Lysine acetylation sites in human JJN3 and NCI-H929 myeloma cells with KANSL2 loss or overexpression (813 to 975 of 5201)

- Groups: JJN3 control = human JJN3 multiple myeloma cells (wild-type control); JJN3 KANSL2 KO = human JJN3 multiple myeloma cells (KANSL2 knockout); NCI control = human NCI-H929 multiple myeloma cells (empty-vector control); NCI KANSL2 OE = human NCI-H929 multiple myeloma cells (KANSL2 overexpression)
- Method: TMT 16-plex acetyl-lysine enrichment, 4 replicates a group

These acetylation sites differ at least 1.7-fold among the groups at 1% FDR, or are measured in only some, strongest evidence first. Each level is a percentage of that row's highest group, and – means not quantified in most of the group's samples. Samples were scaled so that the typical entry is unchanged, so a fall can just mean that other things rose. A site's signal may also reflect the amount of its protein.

WDR70 K509 [Q9NW82]: JJN3 control = 100, JJN3 KANSL2 KO = 52, NCI control = 32, NCI KANSL2 OE = 35; PGK1 K146 [P00558]: JJN3 control = 34, JJN3 KANSL2 KO = 37, NCI control = 100, NCI KANSL2 OE = 73; SPTY2D1 K582 [Q68D10]: JJN3 control = 79, JJN3 KANSL2 KO = 100, NCI control = 35, NCI KANSL2 OE = 34; WDR3 K518 [Q9UNX4]: JJN3 control = 61, JJN3 KANSL2 KO = 31, NCI control = 92, NCI KANSL2 OE = 100; DDX19A K52 [Q9NUU7]: JJN3 control = 100, JJN3 KANSL2 KO = 96, NCI control = 27, NCI KANSL2 OE = 24; PRKD2 K286 [Q9BZL6]: JJN3 control = 35, JJN3 KANSL2 KO = 33, NCI control = 100, NCI KANSL2 OE = 93; ING4 K127 [Q9UNL4]: JJN3 control = 100, JJN3 KANSL2 KO = 67, NCI control = 31, NCI KANSL2 OE = 27; HMG20B K43 [Q9P0W2]: JJN3 control = 100, JJN3 KANSL2 KO = 73, NCI control = 30, NCI KANSL2 OE = 36; TCOF1 K586 [Q13428]: JJN3 control = 79, JJN3 KANSL2 KO = 100, NCI control = 33, NCI KANSL2 OE = 27; FEN1 K314 [P39748]: JJN3 control = 30, JJN3 KANSL2 KO = 16, NCI control = 99, NCI KANSL2 OE = 100; ETS1 K2 [P14921]: JJN3 control = 100, JJN3 KANSL2 KO = 83, NCI control = 26, NCI KANSL2 OE = 29; TMED10 K143 [P49755]: JJN3 control = 34, JJN3 KANSL2 KO = 24, NCI control = 100, NCI KANSL2 OE = 87; UBE2D3 K133 [P61077]: JJN3 control = 65, JJN3 KANSL2 KO = 100, NCI control = 32, NCI KANSL2 OE = 10; PACSIN1 K204 [Q9BY11]: JJN3 control = 23, JJN3 KANSL2 KO = 32, NCI control = 100, NCI KANSL2 OE = 78.
HBS1L K170 [Q9Y450]: JJN3 control = 83, JJN3 KANSL2 KO = 100, NCI control = 28, NCI KANSL2 OE = 37; KMT2C K1766 [Q8NEZ4]: JJN3 control = 69, JJN3 KANSL2 KO = 100, NCI control = 31, NCI KANSL2 OE = 32; NOLC1 K510 [Q14978]: JJN3 control = 94, JJN3 KANSL2 KO = 100, NCI control = 37, NCI KANSL2 OE = 29; YEATS2 K113 [Q9ULM3]: JJN3 control = 99, JJN3 KANSL2 KO = 100, NCI control = 32, NCI KANSL2 OE = 42; C6orf89 K113 [Q6UWU4]: JJN3 control = 74, JJN3 KANSL2 KO = 25, NCI control = 82, NCI KANSL2 OE = 100; ARPP19 K20 [P56211]: JJN3 control = 92, JJN3 KANSL2 KO = 100, NCI control = 33, NCI KANSL2 OE = 36; COX5A K115 [P20674]: JJN3 control = 25, JJN3 KANSL2 KO = 13, NCI control = 100, NCI KANSL2 OE = 85; LAP3 K356 [P28838]: JJN3 control = 25, JJN3 KANSL2 KO = 27, NCI control = 100, NCI KANSL2 OE = 96; ZNF609 K749 [O15014]: JJN3 control = 84, JJN3 KANSL2 KO = 100, NCI control = 34, NCI KANSL2 OE = 34; BCAP31 K185 [P51572]: JJN3 control = 34, JJN3 KANSL2 KO = 39, NCI control = 100, NCI KANSL2 OE = 93; CDK11B/CDK11A K467 [P21127]: JJN3 control = 100, JJN3 KANSL2 KO = 70, NCI control = 37, NCI KANSL2 OE = 35; RPL5 K48 [P46777]: JJN3 control = 23, JJN3 KANSL2 KO = 15, NCI control = 71, NCI KANSL2 OE = 100; VEZF1 K325 [Q14119]: JJN3 control = 92, JJN3 KANSL2 KO = 100, NCI control = 37, NCI KANSL2 OE = 29; TOP2A K1484 [P11388]: JJN3 control = 100, JJN3 KANSL2 KO = 99, NCI control = 33, NCI KANSL2 OE = 37.
C1orf52 K179 [Q8N6N3]: JJN3 control = 88, JJN3 KANSL2 KO = 100, NCI control = 33, NCI KANSL2 OE = 34; PRKCA K628 [P17252]: JJN3 control = 100, JJN3 KANSL2 KO = 98, NCI control = 36, NCI KANSL2 OE = 34; MX1 K197 [P20591]: JJN3 control = 34, JJN3 KANSL2 KO = 35, NCI control = 93, NCI KANSL2 OE = 100; IGF2BP3 K190 [O00425]: JJN3 control = 36, JJN3 KANSL2 KO = 31, NCI control = 100, NCI KANSL2 OE = 99; ACADM K212 [P11310]: JJN3 control = 38, JJN3 KANSL2 KO = 28, NCI control = 100, NCI KANSL2 OE = 94; NOC2L K229 [Q9Y3T9]: JJN3 control = 84, JJN3 KANSL2 KO = 100, NCI control = 34, NCI KANSL2 OE = 33; ARL1 K157 [P40616]: JJN3 control = 100, JJN3 KANSL2 KO = 79, NCI control = 29, NCI KANSL2 OE = 28; GOT2 K302 [P00505]: JJN3 control = 83, JJN3 KANSL2 KO = 100, NCI control = 29, NCI KANSL2 OE = 27; NIPBL K911 [Q6KC79]: JJN3 control = 100, JJN3 KANSL2 KO = 87, NCI control = 35, NCI KANSL2 OE = 37; PDIA4 K506 [P13667]: JJN3 control = 28, JJN3 KANSL2 KO = 22, NCI control = 100, NCI KANSL2 OE = 67; S100A6 K40 [P06703]: JJN3 control = 28, JJN3 KANSL2 KO = 26, NCI control = 100, NCI KANSL2 OE = 62; NSD2 K1340 [O96028]: JJN3 control = 24, JJN3 KANSL2 KO = 22, NCI control = 99, NCI KANSL2 OE = 100; CHD9 K2335 [Q3L8U1]: JJN3 control = 76, JJN3 KANSL2 KO = 100, NCI control = 25, NCI KANSL2 OE = 29; ZC3H18 K827 [Q86VM9]: JJN3 control = 76, JJN3 KANSL2 KO = 100, NCI control = 36, NCI KANSL2 OE = 27.
NDUFS3 K259 [O75489]: JJN3 control = 48, JJN3 KANSL2 KO = 30, NCI control = 100, NCI KANSL2 OE = 97; FASN K1072 [P49327]: JJN3 control = 96, JJN3 KANSL2 KO = 100, NCI control = 36, NCI KANSL2 OE = 35; LAP3 K221 [P28838]: JJN3 control = 40, JJN3 KANSL2 KO = 33, NCI control = 100, NCI KANSL2 OE = 94; UAP1 K356 [Q16222]: JJN3 control = 36, JJN3 KANSL2 KO = 31, NCI control = 84, NCI KANSL2 OE = 100; BCAP31 K190 [P51572]: JJN3 control = 35, JJN3 KANSL2 KO = 33, NCI control = 100, NCI KANSL2 OE = 91; COPB2 K64 [P35606]: JJN3 control = 27, JJN3 KANSL2 KO = 23, NCI control = 100, NCI KANSL2 OE = 99; SMC3 K106 [Q9UQE7]: JJN3 control = 100, JJN3 KANSL2 KO = 83, NCI control = 30, NCI KANSL2 OE = 31; ECHS1 K282 [P30084]: JJN3 control = 42, JJN3 KANSL2 KO = 23, NCI control = 100, NCI KANSL2 OE = 97; PRPF40A K191 [O75400]: JJN3 control = 17, JJN3 KANSL2 KO = 18, NCI control = 78, NCI KANSL2 OE = 100; PTPN2 K364 [P17706]: JJN3 control = 99, JJN3 KANSL2 KO = 100, NCI control = 32, NCI KANSL2 OE = 34; RAI1 K1093 [Q7Z5J4]: JJN3 control = 100, JJN3 KANSL2 KO = 75, NCI control = 32, NCI KANSL2 OE = 30; FH K230 [P07954]: JJN3 control = 31, JJN3 KANSL2 KO = 20, NCI control = 100, NCI KANSL2 OE = 85; RPL29 K149 [P47914]: JJN3 control = 100, JJN3 KANSL2 KO = 100, NCI control = 34, NCI KANSL2 OE = 41; AMPD1 K347 [P23109]: JJN3 control = 36, JJN3 KANSL2 KO = 34, NCI control = 89, NCI KANSL2 OE = 100.
BEND3 K137 [Q5T5X7]: JJN3 control = 100, JJN3 KANSL2 KO = 78, NCI control = 37, NCI KANSL2 OE = 33; CALR K64 [P27797]: JJN3 control = 22, JJN3 KANSL2 KO = 24, NCI control = 100, NCI KANSL2 OE = 91; POLD3 K203 [Q15054]: JJN3 control = 100, JJN3 KANSL2 KO = 72, NCI control = 32, NCI KANSL2 OE = 41; MAP1B K555 [P46821]: JJN3 control = 23, JJN3 KANSL2 KO = 27, NCI control = 84, NCI KANSL2 OE = 100; TCERG1 K500 [O14776]: JJN3 control = 52, JJN3 KANSL2 KO = 28, NCI control = 60, NCI KANSL2 OE = 100; YTHDC1 K88 [Q96MU7]: JJN3 control = 71, JJN3 KANSL2 KO = 100, NCI control = 32, NCI KANSL2 OE = 31; MYBL1 K568 [P10243]: JJN3 control = 26, JJN3 KANSL2 KO = 30, NCI control = 77, NCI KANSL2 OE = 100; CORO1C K418 [Q9ULV4]: JJN3 control = 73, JJN3 KANSL2 KO = 100, NCI control = 36, NCI KANSL2 OE = 30; COPS7A K269 [Q9UBW8]: JJN3 control = 99, JJN3 KANSL2 KO = 100, NCI control = 32, NCI KANSL2 OE = 36; TPD52 K108 [P55327]: JJN3 control = 26, JJN3 KANSL2 KO = 25, NCI control = 100, NCI KANSL2 OE = 91; WDR76 K82 [Q9H967]: JJN3 control = 100, JJN3 KANSL2 KO = 92, NCI control = 31, NCI KANSL2 OE = 41; CANX K515 [P27824]: JJN3 control = 37, JJN3 KANSL2 KO = 29, NCI control = 94, NCI KANSL2 OE = 100; SUZ12 K341 [Q15022]: JJN3 control = 100, JJN3 KANSL2 KO = 94, NCI control = 35, NCI KANSL2 OE = 36; NCOR1 K1945 [O75376]: JJN3 control = 84, JJN3 KANSL2 KO = 100, NCI control = 30, NCI KANSL2 OE = 30.
PTBP1 K137 [P26599]: JJN3 control = 21, JJN3 KANSL2 KO = 19, NCI control = 100, NCI KANSL2 OE = 90; HMGN5 K81 [P82970]: JJN3 control = 100, JJN3 KANSL2 KO = 76, NCI control = 19, NCI KANSL2 OE = 18; RPL3 K366 [P39023]: JJN3 control = 38, JJN3 KANSL2 KO = 34, NCI control = 90, NCI KANSL2 OE = 100; PLPBP K47 [O94903]: JJN3 control = 93, JJN3 KANSL2 KO = 100, NCI control = 36, NCI KANSL2 OE = 33; ACLY K468 [P53396]: JJN3 control = 84, JJN3 KANSL2 KO = 100, NCI control = 32, NCI KANSL2 OE = 33; PAXIP1 K278 [Q6ZW49]: JJN3 control = 91, JJN3 KANSL2 KO = 100, NCI control = 29, NCI KANSL2 OE = 28; CENPC K328 [Q03188]: JJN3 control = 32, JJN3 KANSL2 KO = 27, NCI control = 100, NCI KANSL2 OE = 97; STIP1 K301 [P31948]: JJN3 control = 31, JJN3 KANSL2 KO = 36, NCI control = 100, NCI KANSL2 OE = 99; LRPPRC K734 [P42704]: JJN3 control = 41, JJN3 KANSL2 KO = 30, NCI control = 97, NCI KANSL2 OE = 100; DR1 K95 [Q01658]: JJN3 control = 100, JJN3 KANSL2 KO = 92, NCI control = 34, NCI KANSL2 OE = 36; RANBP9 K405 [Q96S59]: JJN3 control = 78, JJN3 KANSL2 KO = 100, NCI control = 37, NCI KANSL2 OE = 33; COX6B1 K8 [P14854]: JJN3 control = 37, JJN3 KANSL2 KO = 34, NCI control = 97, NCI KANSL2 OE = 100; RPL3 K136 [P39023]: JJN3 control = 27, JJN3 KANSL2 KO = 31, NCI control = 93, NCI KANSL2 OE = 100; U2SURP K760 [O15042]: JJN3 control = 97, JJN3 KANSL2 KO = 100, NCI control = 41, NCI KANSL2 OE = 36.
OAS2 K378 [P29728]: JJN3 control = 38, JJN3 KANSL2 KO = 35, NCI control = 99, NCI KANSL2 OE = 100; ALDH1L2 K681 [Q3SY69]: JJN3 control = 36, JJN3 KANSL2 KO = 32, NCI control = 100, NCI KANSL2 OE = 83; ALDH1L2 K778 [Q3SY69]: JJN3 control = 34, JJN3 KANSL2 KO = 36, NCI control = 100, NCI KANSL2 OE = 95; FAF2 K343 [Q96CS3]: JJN3 control = 31, JJN3 KANSL2 KO = 21, NCI control = 100, NCI KANSL2 OE = 97; RRP12 K1014 [Q5JTH9]: JJN3 control = 33, JJN3 KANSL2 KO = 31, NCI control = 85, NCI KANSL2 OE = 100; TERF2IP K316 [Q9NYB0]: JJN3 control = 100, JJN3 KANSL2 KO = 91, NCI control = 35, NCI KANSL2 OE = 31; CLIC1 K49 [O00299]: JJN3 control = 40, JJN3 KANSL2 KO = 100, NCI control = 20, NCI KANSL2 OE = 20; ARID1B K1649 [Q8NFD5]: JJN3 control = 70, JJN3 KANSL2 KO = 100, NCI control = 36, NCI KANSL2 OE = 37; KPNA6 K9 [O60684]: JJN3 control = 97, JJN3 KANSL2 KO = 100, NCI control = 21, NCI KANSL2 OE = 25; NSFL1C K146 [Q9UNZ2]: JJN3 control = 86, JJN3 KANSL2 KO = 100, NCI control = 26, NCI KANSL2 OE = 36; ADAR K595 [P55265]: JJN3 control = 37, JJN3 KANSL2 KO = 32, NCI control = 98, NCI KANSL2 OE = 100; TALDO1 K115 [P37837]: JJN3 control = 37, JJN3 KANSL2 KO = 28, NCI control = 93, NCI KANSL2 OE = 100; SEC63 K516 [Q9UGP8]: JJN3 control = 33, JJN3 KANSL2 KO = 30, NCI control = 100, NCI KANSL2 OE = 97; PCNA K80 [P12004]: JJN3 control = 89, JJN3 KANSL2 KO = 100, NCI control = 35, NCI KANSL2 OE = 38.
NASP K636 [P49321]: JJN3 control = 74, JJN3 KANSL2 KO = 100, NCI control = 15, NCI KANSL2 OE = 15; SMCHD1 K1953 [A6NHR9]: JJN3 control = 39, JJN3 KANSL2 KO = 30, NCI control = 98, NCI KANSL2 OE = 100; COPA K750 [P53621]: JJN3 control = 33, JJN3 KANSL2 KO = 28, NCI control = 98, NCI KANSL2 OE = 100; CKAP2 K187 [Q8WWK9]: JJN3 control = 100, JJN3 KANSL2 KO = 51, NCI control = 30, NCI KANSL2 OE = 30; NSFL1C K139 [Q9UNZ2]: JJN3 control = 88, JJN3 KANSL2 KO = 100, NCI control = 31, NCI KANSL2 OE = 39; KRT8 K101 [P05787]: JJN3 control = 85, JJN3 KANSL2 KO = 100, NCI control = 19, NCI KANSL2 OE = 26; PRRC2C K2838 [Q9Y520]: JJN3 control = 88, JJN3 KANSL2 KO = 100, NCI control = 32, NCI KANSL2 OE = 30; RBM33 K756 [Q96EV2]: JJN3 control = 71, JJN3 KANSL2 KO = 100, NCI control = 30, NCI KANSL2 OE = 37; PGK1 K220 [P00558]: JJN3 control = 31, JJN3 KANSL2 KO = 33, NCI control = 100, NCI KANSL2 OE = 78; UBAP2 K16 [Q5T6F2]: JJN3 control = 61, JJN3 KANSL2 KO = 100, NCI control = 18, NCI KANSL2 OE = 19; HSPD1 K523 [P10809]: JJN3 control = 35, JJN3 KANSL2 KO = 30, NCI control = 100, NCI KANSL2 OE = 94; MECP2 K219 [P51608]: JJN3 control = 46, JJN3 KANSL2 KO = 31, NCI control = 99, NCI KANSL2 OE = 100; STRBP K356 [Q96SI9]: JJN3 control = 40, JJN3 KANSL2 KO = 37, NCI control = 92, NCI KANSL2 OE = 100; NONO K68 [Q15233]: JJN3 control = 49, JJN3 KANSL2 KO = 32, NCI control = 100, NCI KANSL2 OE = 91.
MTPAP K497 [Q9NVV4]: JJN3 control = 87, JJN3 KANSL2 KO = 100, NCI control = 35, NCI KANSL2 OE = 30; RPS3 K75 [P23396]: JJN3 control = 29, JJN3 KANSL2 KO = 16, NCI control = 96, NCI KANSL2 OE = 100; ZNF473 K182 [Q8WTR7]: JJN3 control = 100, JJN3 KANSL2 KO = 91, NCI control = 34, NCI KANSL2 OE = 33; STT3B K793 [Q8TCJ2]: JJN3 control = 92, JJN3 KANSL2 KO = 100, NCI control = 35, NCI KANSL2 OE = 30; THRAP3 K668 [Q9Y2W1]: JJN3 control = 81, JJN3 KANSL2 KO = 100, NCI control = 35, NCI KANSL2 OE = 32; COX6B1 K42 [P14854]: JJN3 control = 24, JJN3 KANSL2 KO = 24, NCI control = 100, NCI KANSL2 OE = 93; ING5 K114 [Q8WYH8]: JJN3 control = 38, JJN3 KANSL2 KO = 37, NCI control = 100, NCI KANSL2 OE = 89; PRKCSH K149 [P14314]: JJN3 control = 29, JJN3 KANSL2 KO = 27, NCI control = 100, NCI KANSL2 OE = 92; THEM4 K55 [Q5T1C6]: JJN3 control = 25, JJN3 KANSL2 KO = 26, NCI control = 100, NCI KANSL2 OE = 90; PGK1 K191 [P00558]: JJN3 control = 35, JJN3 KANSL2 KO = 34, NCI control = 100, NCI KANSL2 OE = 77; PHF20 K211 [Q9BVI0]: JJN3 control = 84, JJN3 KANSL2 KO = 35, NCI control = 87, NCI KANSL2 OE = 100; LONP1 K145 [P36776]: JJN3 control = 32, JJN3 KANSL2 KO = 33, NCI control = 100, NCI KANSL2 OE = 85; C11orf30 K536 [E9PMC9]: JJN3 control = 100, JJN3 KANSL2 KO = 49, NCI control = 34, NCI KANSL2 OE = 31; TBC1D15 K399 [Q8TC07]: JJN3 control = 31, JJN3 KANSL2 KO = 26, NCI control = 100, NCI KANSL2 OE = 85.
LMNA K265 [P02545]: JJN3 control = 34, JJN3 KANSL2 KO = 39, NCI control = 100, NCI KANSL2 OE = 97; TFAM K118 [Q00059]: JJN3 control = 100, JJN3 KANSL2 KO = 72, NCI control = 45, NCI KANSL2 OE = 32; ALKBH3 K19 [Q96Q83]: JJN3 control = 100, JJN3 KANSL2 KO = 58, NCI control = 33, NCI KANSL2 OE = 36; RPL4 K405 [P36578]: JJN3 control = 100, JJN3 KANSL2 KO = 88, NCI control = 40, NCI KANSL2 OE = 32; POLD1 K1007 [P28340]: JJN3 control = 100, JJN3 KANSL2 KO = 76, NCI control = 41, NCI KANSL2 OE = 33; PDHX K172 [O00330]: JJN3 control = 58, JJN3 KANSL2 KO = 32, NCI control = 83, NCI KANSL2 OE = 100; ZNF644 K1023 [Q9H582]: JJN3 control = 100, JJN3 KANSL2 KO = 76, NCI control = 30, NCI KANSL2 OE = 30; PRRC2A K1404 [P48634]: JJN3 control = 100, JJN3 KANSL2 KO = 90, NCI control = 30, NCI KANSL2 OE = 15; HMGN5 K111 [P82970]: JJN3 control = 100, JJN3 KANSL2 KO = 88, NCI control = 49, NCI KANSL2 OE = 34; JADE3 K735 [Q92613]: JJN3 control = 88, JJN3 KANSL2 KO = 100, NCI control = 33, NCI KANSL2 OE = 34; DR1 K20 [Q01658]: JJN3 control = 84, JJN3 KANSL2 KO = 100, NCI control = 37, NCI KANSL2 OE = 30; PINX1 K239 [Q96BK5]: JJN3 control = 88, JJN3 KANSL2 KO = 100, NCI control = 30, NCI KANSL2 OE = 28; HSPB1 K123 [P04792]: JJN3 control = 58, JJN3 KANSL2 KO = 29, NCI control = 100, NCI KANSL2 OE = 96; SETDB2 K504 [Q96T68]: JJN3 control = 100, JJN3 KANSL2 KO = 98, NCI control = 34, NCI KANSL2 OE = 33.
TERF2IP K251 [Q9NYB0]: JJN3 control = 100, JJN3 KANSL2 KO = 89, NCI control = 36, NCI KANSL2 OE = 34; PRKAR1A K367 [P10644]: JJN3 control = 39, JJN3 KANSL2 KO = 26, NCI control = 100, NCI KANSL2 OE = 83; CHMP4B K14 [Q9H444]: JJN3 control = 97, JJN3 KANSL2 KO = 100, NCI control = 32, NCI KANSL2 OE = 41; UBAP2L K612 [Q14157]: JJN3 control = 59, JJN3 KANSL2 KO = 100, NCI control = 26, NCI KANSL2 OE = 30; RPS3A K63 [P61247]: JJN3 control = 34, JJN3 KANSL2 KO = 25, NCI control = 96, NCI KANSL2 OE = 100; SMARCC2 K590 [Q8TAQ2]: JJN3 control = 61, JJN3 KANSL2 KO = 100, NCI control = 40, NCI KANSL2 OE = 32; PCCB K101 [P05166]: JJN3 control = 100, JJN3 KANSL2 KO = 90, NCI control = 38, NCI KANSL2 OE = 31; HNRNPU K614 [Q00839]: JJN3 control = 26, JJN3 KANSL2 KO = 22, NCI control = 93, NCI KANSL2 OE = 100; HMGB3 K161 [O15347]: JJN3 control = 37, JJN3 KANSL2 KO = 36, NCI control = 88, NCI KANSL2 OE = 100; TXNDC5 K278 [Q8NBS9]: JJN3 control = 36, JJN3 KANSL2 KO = 33, NCI control = 100, NCI KANSL2 OE = 88; CREBBP K1837 [Q92793]: JJN3 control = 78, JJN3 KANSL2 KO = 100, NCI control = 22, NCI KANSL2 OE = 20; STIP1 K429 [P31948]: JJN3 control = 69, JJN3 KANSL2 KO = 100, NCI control = 26, NCI KANSL2 OE = 26; TMEM173 K170 [A0A494C0W5]: JJN3 control = 34, JJN3 KANSL2 KO = 33, NCI control = 100, NCI KANSL2 OE = 84; CARS2 K223 [Q9HA77]: JJN3 control = 100, JJN3 KANSL2 KO = 38, NCI control = 28, NCI KANSL2 OE = 31.
HSDL2 K304 [Q6YN16]: JJN3 control = 96, JJN3 KANSL2 KO = 100, NCI control = 40, NCI KANSL2 OE = 37; MCRS1 K130 [Q96EZ8]: JJN3 control = 100, JJN3 KANSL2 KO = 32, NCI control = 43, NCI KANSL2 OE = 45; LRPPRC K777 [P42704]: JJN3 control = 39, JJN3 KANSL2 KO = 32, NCI control = 100, NCI KANSL2 OE = 94; ATAD3A K573 [Q9NVI7]: JJN3 control = 35, JJN3 KANSL2 KO = 28, NCI control = 100, NCI KANSL2 OE = 97; RUFY2 K250 [Q8WXA3]: JJN3 control = 100, JJN3 KANSL2 KO = 99, NCI control = 33, NCI KANSL2 OE = 24; RPL7A K34 [P62424]: JJN3 control = 32, JJN3 KANSL2 KO = 29, NCI control = 72, NCI KANSL2 OE = 100; ERGIC1 K199 [Q969X5]: JJN3 control = 30, JJN3 KANSL2 KO = 32, NCI control = 100, NCI KANSL2 OE = 92; AHNAK K2257 [Q09666]: JJN3 control = 85, JJN3 KANSL2 KO = 100, NCI control = 38, NCI KANSL2 OE = 26; REXO4 K24 [Q9GZR2]: JJN3 control = 100, JJN3 KANSL2 KO = 85, NCI control = 33, NCI KANSL2 OE = 43.